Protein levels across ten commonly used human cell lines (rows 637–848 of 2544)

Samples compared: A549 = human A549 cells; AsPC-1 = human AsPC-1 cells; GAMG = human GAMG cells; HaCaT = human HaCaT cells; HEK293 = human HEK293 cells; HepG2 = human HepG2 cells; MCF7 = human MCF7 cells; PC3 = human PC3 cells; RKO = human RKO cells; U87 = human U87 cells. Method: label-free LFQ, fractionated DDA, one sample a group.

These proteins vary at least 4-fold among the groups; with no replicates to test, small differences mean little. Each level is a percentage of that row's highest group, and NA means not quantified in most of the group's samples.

Gene	Accession	A549	AsPC-1	GAMG	HaCaT	HEK293	HepG2	MCF7	PC3	RKO	U87
GALK1	P51570	72	23	50	14	50	100	95	69	26	56
ALDH5A1	P51649	19	19	2	NA	13	100	27	13	13	NA
TFAM	Q00059	45	25	24	51	87	100	30	35	32	24
ISOC1	Q96CN7	25	31	24	22	51	74	100	28	19	15
PLXNB2	O15031	64	100	45	65	45	58	34	39	22	24
PTMS	P20962	60	28	54	23	51	31	100	38	17	58
TRIP13	Q15645	35	75	100	37	72	13	29	44	23	41
FKBP5	Q13451	37	49	23	7	71	100	50	21	64	21
OAS3	Q9Y6K5	54	100	35	35	<1	24	20	59	25	1
FADS2	O95864	100	45	56	NA	3	2	NA	56	<1	<1
PIR	O00625	89	22	100	73	12	24	25	24	NA	14
TMEM109	Q9BVC6	59	53	60	70	59	21	78	100	42	69
SH3GLB2	Q9NR46	31	29	35	100	29	11	67	17	58	35
SFXN3	Q9BWM7	54	22	50	77	11	40	39	77	43	100
IFIT1	P09914	<1	100	11	24	NA	NA	<1	11	NA	NA
NLN	Q9BYT8	100	46	79	37	25	46	64	11	47	34
LGALS3BP	Q08380	26	100	42	40	12	66	20	18	NA	22
NUCB2	P80303	62	18	74	39	45	99	100	42	33	57
KRT80	Q6KB66	7	40	3	35	NA	NA	100	1	NA	NA
LAMC1	P11047	29	59	64	36	20	100	17	14	17	32
TRIO	O75962	22	21	100	14	17	3	4	16	6	40
CYC1	P08574	51	38	21	40	23	68	100	52	25	39
ABHD14B	Q96IU4	53	36	20	31	18	100	41	76	33	57
SPCS2	Q15005	38	49	50	63	23	97	100	35	43	44
DLG1	A0A0C4DFT3	31	36	79	100	39	63	55	37	20	32
THBS1	P07996	3	27	72	100	NA	3	2	6	NA	NA
SDHB	P21912	66	100	28	67	56	73	34	32	24	46
MLPH	Q6UWC1	35	<1	22	NA	NA	NA	81	26	NA	100
DNAJC13	O75165	44	28	57	46	27	24	52	42	36	100
CAMK2G	Q5SWX3	20	45	18	28	8	14	12	100	10	22
B4DL07	B4DL07	46	63	52	48	50	100	16	53	41	21
PHYHIPL	Q96FC7	<1	<1	NA	NA	<1	100	NA	NA	NA	NA
IMPDH1	P20839	28	34	12	38	56	19	38	38	100	15
NHERF2	Q15599	45	3	24	13	11	13	67	100	17	NA
RAB27B	O00194	18	7	8	11	1	3	12	12	2	100
AGPS	O00116	100	82	59	85	67	21	<1	75	52	57
CDKN2A	P42771	NA	100	NA	3	91	10	<1	<1	1	NA
GSTM3	P21266	18	77	100	3	63	76	19	85	37	1
GGH	Q92820	38	8	12	13	29	100	47	14	19	59
SARDH	Q9UL12	NA	NA	3	NA	NA	100	<1	<1	<1	NA
RPS6KA1	Q15418	21	58	37	100	28	34	33	85	37	3
CORO1A	P31146	2	28	4	5	4	17	100	15	21	<1
VAMP3	Q15836	57	46	44	40	30	51	27	87	22	100
PYCARD	Q9ULZ3	34	<1	NA	77	NA	4	100	13	NA	NA
PCYT1A	P49585	26	46	33	56	23	45	100	28	35	49
PARVA	Q9NVD7	57	21	61	36	17	33	20	47	29	100
ADI1	Q9BV57	44	71	5	25	36	50	100	30	18	25
GGCT	O75223	34	63	39	100	38	35	56	35	31	25
TSPO	P30536	20	70	33	100	38	6	70	83	48	66
FLOT2	Q14254	91	79	24	40	32	100	51	25	36	44
TUBB4A	P04350	17	11	40	<1	14	2	6	17	NA	100
TCEA1	P23193	73	48	42	46	58	100	41	14	61	57
RAC2	P15153	NA	27	NA	20	NA	NA	NA	47	1	100
LAMA5	O15230	37	63	<1	25	3	100	19	27	NA	8
RPS29	P62273	52	86	27	100	17	50	68	31	88	22
MYO18A	Q92614	87	71	59	100	27	66	37	30	18	79
COX6B1	P14854	99	47	20	59	56	100	71	31	28	59
SERPINB9	P50453	41	100	NA	NA	NA	28	<1	NA	22	1
ALCAM	Q13740	86	100	44	51	18	65	17	59	10	39
SUN1	O94901	28	60	68	100	29	27	41	47	3	38
CD9	P21926	26	36	61	76	3	2	100	41	23	43
NOSIP	Q9Y314	38	100	22	38	40	30	21	34	39	15
ACO1	P21399	54	27	53	5	16	56	23	40	41	100
ACSS1	Q9NUB1	11	<1	5	2	7	100	<1	1	1	NA
CEP170	Q5SW79	38	14	26	21	44	17	5	100	4	70
VASP	P50552	98	100	37	100	12	63	84	61	88	71
HLA-C	P10321	12	100	62	37	6	22	11	33	28	15
UROD	P06132	44	37	40	30	100	59	24	64	70	82
ENAH	Q8N8S7	56	57	61	53	92	25	26	100	6	60
ACADM	P11310	39	36	27	28	60	100	18	50	60	46
ILVBL	A1L0T0	30	63	25	22	27	63	100	42	18	36
HSD17B11	Q8NBQ5	62	29	7	NA	11	100	3	9	30	21
UACA	Q9BZF9	53	23	54	100	10	3	20	34	NA	31
VSNL1	P62760	NA	4	NA	66	<1	100	NA	NA	NA	NA
ESYT2	A0FGR8	84	87	76	42	32	41	95	100	20	75
BLMH	Q13867	72	49	47	19	100	86	42	22	53	33
GPRC5A	Q8NFJ5	70	71	18	85	2	NA	100	25	NA	14
THUMPD1	Q9NXG2	41	38	25	37	38	100	40	28	46	45
CD63	P08962	31	21	37	25	14	18	34	91	56	100
LPCAT2	Q7L5N7	10	43	4	100	6	18	3	NA	<1	NA
RAI14	Q9P0K7	100	31	46	17	33	26	11	45	20	80
ATP5PF	P18859	47	26	20	41	42	100	39	44	42	28
TPP1	O14773	37	9	31	48	26	77	35	48	38	100
KCTD12	Q96CX2	3	19	6	78	100	NA	NA	11	3	33
MAP7	Q14244	67	41	<1	48	20	NA	100	13	8	NA
KRT16	P08779	5	100	NA	40	1	2	37	5	NA	3
CTH	P32929	NA	67	4	7	22	100	<1	57	13	60
VMA12	Q8N511	15	21	10	27	12	100	32	43	17	21
L1CAM	P32004	<1	<1	100	<1	7	10	25	<1	NA	NA
FAM50A	Q14320	83	59	100	37	79	44	16	78	58	78
LBR	Q14739	62	37	41	58	92	100	19	24	37	25
SDF4	Q9BRK5	48	23	63	48	35	100	47	75	29	10
ASMTL	O95671	21	43	29	2	17	18	100	23	28	32
NAPRT	Q6XQN6	7	100	NA	68	26	NA	NA	NA	61	NA
COL17A1	Q9UMD9	NA	3	<1	100	NA	NA	<1	NA	3	NA
RRM2	P31350	19	72	79	44	32	<1	24	73	100	30
FAM162A	Q96A26	22	47	29	33	46	81	63	100	49	31
EPB41L3	A0A0A0MRA8	NA	3	100	<1	97	5	<1	25	3	<1
IVD	P26440	13	49	46	40	58	100	41	83	45	46
IL18	Q14116	69	92	<1	100	<1	<1	NA	53	NA	NA
BAZ1A	Q9NRL2	51	91	21	51	99	39	100	40	89	20
FKBP9	O95302	62	20	100	34	26	23	26	63	10	48
ATP8B1	O43520	5	2	13	10	NA	NA	7	100	NA	NA
SYNJ2	O15056	19	8	100	12	7	41	2	35	5	53
PLCB3	Q01970	28	69	43	100	32	8	56	38	49	40
DHCR7	Q9UBM7	24	49	54	36	30	100	97	54	12	53
NENF	Q9UMX5	56	32	38	27	42	24	30	100	53	27
PML	P29590	13	35	85	100	15	25	23	40	22	42
PRKCA	P17252	64	22	100	<1	14	62	4	28	NA	95
IKBIP	Q70UQ0	57	16	72	17	27	100	22	56	17	31
NUCKS1	Q9H1E3	57	30	22	34	100	67	97	44	18	28
NEU1	Q99519	5	2	30	3	4	100	15	5	9	11
B7Z532	B7Z532	NA	29	46	28	<1	100	24	25	63	8
CDCP1	Q9H5V8	4	40	NA	19	NA	NA	NA	100	36	NA
SHTN1	A0MZ66	100	53	38	43	34	71	60	38	16	9
IMPA1	P29218	40	36	52	15	34	28	10	100	74	55
GIPC1	O14908	51	83	47	100	42	19	89	89	61	61
HNMT	P50135	<1	<1	NA	NA	NA	100	6	2	NA	10
ARHGAP18	Q8N392	57	11	7	16	6	100	6	2	4	6
HLA-DRA	P01903	NA	NA	1	NA	NA	NA	NA	NA	NA	100
ERMP1	Q7Z2K6	62	70	24	29	14	100	78	24	2	2
CDH1	P12830	10	100	NA	46	<1	<1	97	<1	NA	NA
PSMB8	P28062	20	100	91	74	NA	15	<1	31	NA	38
C11orf68	Q9H3H3	22	23	75	20	16	32	28	100	27	88
THY1	P04216	3	NA	100	NA	NA	NA	NA	NA	NA	NA
MMUT	P22033	31	25	66	22	45	100	54	39	41	82
GSDMD	P57764	25	44	30	12	NA	12	NA	100	14	14
ZCCHC3	Q9NUD5	6	8	4	14	13	100	2	4	10	<1
STEAP3	Q658P3	15	14	39	13	15	11	13	10	5	100
MPRIP	H0Y2S9	94	83	36	100	25	16	14	59	17	57
CDK4	P11802	20	53	24	26	100	9	37	38	49	31
SWAP70	Q9UH65	90	22	95	100	27	46	21	55	53	86
LAMC2	Q13753	NA	100	<1	28	NA	NA	<1	20	NA	NA
GLRX5	Q86SX6	27	32	20	24	32	100	45	25	32	41
NADK2	Q4G0N4	17	60	16	14	38	100	13	16	13	18
ANLN	Q9NQW6	19	59	83	100	21	<1	17	53	45	35
DAP	P51397	28	21	38	11	14	44	32	100	19	27
MCFD2	Q8NI22	11	28	34	25	9	100	13	30	17	35
MUC1	P15941	NA	100	NA	2	NA	NA	36	NA	NA	NA
LRBA	P50851	65	80	23	67	78	94	100	82	61	61
MAVS	Q7Z434	64	18	100	59	15	85	55	74	34	32
BAIAP2	I3L4C2	15	75	48	100	5	17	26	20	19	25
PPP3CA	Q08209	65	84	57	53	44	40	100	79	25	57
ARMT1	Q9H993	27	19	24	16	43	58	100	14	25	32
RHEB	Q15382	34	45	100	28	27	18	51	45	45	57
ARFGEF2	Q9Y6D5	33	28	47	32	23	100	17	42	24	52
BAX	Q07812	100	48	17	39	87	93	64	12	31	24
PRKACB	P22694	33	35	77	30	40	31	50	100	20	46
CISD1	Q9NZ45	36	77	14	100	32	68	37	66	35	65
LIG1	P18858	63	100	24	43	38	25	30	16	59	12
SLC1A3	P43003	NA	100	NA	6	4	NA	NA	NA	NA	<1
SRC	P12931	100	5	15	17	13	42	9	33	20	43
NFKB2	Q00653	28	100	38	30	11	25	27	40	46	40
C2CD2	Q9Y426	2	2	5	NA	3	4	NA	17	100	7
SMTN	A0A087WVP4	<1	21	2	3	<1	1	8	35	100	27
DDAH2	O95865	31	33	27	12	13	36	46	100	17	35
GNE	Q9Y223	44	100	84	6	9	41	5	26	22	55
GRWD1	Q9BQ67	92	85	31	49	100	54	45	49	73	24
SLC44A2	A0A088QF11	1	100	NA	15	<1	2	30	2	NA	NA
HNRNPLL	Q8WVV9	71	25	56	44	58	100	50	48	44	40
CYP27A1	Q02318	NA	NA	NA	NA	NA	100	NA	16	NA	NA
HDAC4	P56524	23	14	46	11	8	22	18	21	9	100
ALDH1L2	Q3SY69	9	17	NA	NA	5	38	NA	NA	NA	100
BICD2	Q8TD16	25	60	59	100	33	15	28	29	59	65
P3H1	Q32P28	35	36	100	12	60	79	16	72	41	81
TBC1D2	Q9BYX2	6	63	4	100	NA	<1	4	NA	<1	19
APP	P05067	23	30	27	17	21	28	23	100	36	35
SH3BGRL	O75368	95	14	51	21	28	5	100	69	35	56
USP11	P51784	24	27	26	26	24	100	13	11	9	18
VWA8	A3KMH1	32	65	3	76	22	100	46	47	59	44
NAE1	Q13564	60	100	75	55	70	69	21	47	65	75
LAMB3	Q13751	NA	100	NA	70	NA	NA	NA	22	26	NA
KIF11	P52732	42	78	51	100	92	1	35	23	73	32
DPP9	Q86TI2	50	19	57	49	31	40	12	100	42	69
CLIP2	Q9UDT6	18	3	50	23	3	19	2	100	12	62
PGM5	Q15124	13	11	12	21	<1	7	9	100	2	19
MRE11	P49959	92	74	93	77	100	76	62	45	19	32
FANCI	Q9NVI1	44	35	62	62	100	2	41	21	73	25
ATOX1	O00244	75	29	100	27	25	18	37	66	40	79
WFS1	O76024	6	<1	100	1	2	61	11	27	NA	6
CGN	Q9P2M7	2	100	2	34	28	1	87	2	4	NA
HIBADH	P31937	71	31	60	81	30	100	43	97	13	33
PKN2	Q16513	41	51	64	58	100	45	22	69	47	24
SUMO1	P63165	56	15	54	62	100	99	52	64	74	52
SAMD9	Q5K651	5	67	27	100	<1	NA	<1	9	4	9
TRIM16	O95361	100	87	30	46	NA	NA	21	<1	NA	5
PRR14	Q9BWN1	24	26	72	21	13	31	45	29	NA	100
AP2A2	O94973	100	31	66	40	59	63	14	63	35	52
ATM	Q13315	19	19	23	9	30	48	9	54	11	100
COL6A2	P12110	NA	NA	51	NA	<1	NA	NA	93	NA	100
PMM2	O15305	92	49	19	52	32	100	71	22	38	18
EPB41	P11171	9	24	12	14	100	94	18	21	53	3
H2AX/H2AC1	P16104	31	NA	28	<1	100	51	63	71	34	32
MAGED2	Q9UNF1	71	41	100	27	47	21	67	61	40	69
FBLL1	A6NHQ2	40	37	24	31	49	100	34	32	42	34
VAC14	Q08AM6	28	20	22	28	15	24	23	23	30	100
NOP9	Q86U38	22	37	21	31	23	100	35	22	33	17
B3KT21	B3KT21	42	63	37	42	15	17	100	20	53	44
SDCBP	O00560	30	22	38	6	41	6	9	15	40	100
TMX3	Q96JJ7	65	60	73	74	50	44	22	100	30	80
DARS2	Q6PI48	89	40	37	100	50	56	28	42	38	22
IGLON5	A6NGN9	NA	NA	NA	8	NA	9	84	100	26	NA
STIM1	Q13586	50	33	59	100	31	68	16	41	35	44
PREB	Q9HCU5	31	31	27	20	22	100	34	38	27	26
STXBP2	Q15833	45	43	19	66	16	41	53	100	8	NA
MAT1A	Q00266	NA	NA	NA	NA	<1	100	NA	NA	NA	NA
DSG3	P32926	NA	14	NA	100	NA	NA	NA	NA	<1	NA
CLPTM1	O96005	100	91	54	38	26	37	60	56	23	64
PM20D2	Q8IYS1	27	33	41	19	100	59	7	19	45	30
TM9SF1	O15321	74	51	49	66	22	99	100	52	35	41
CHP1	Q99653	59	49	100	62	35	24	31	47	49	94
CLGN	O14967	16	NA	<1	<1	2	83	<1	100	NA	49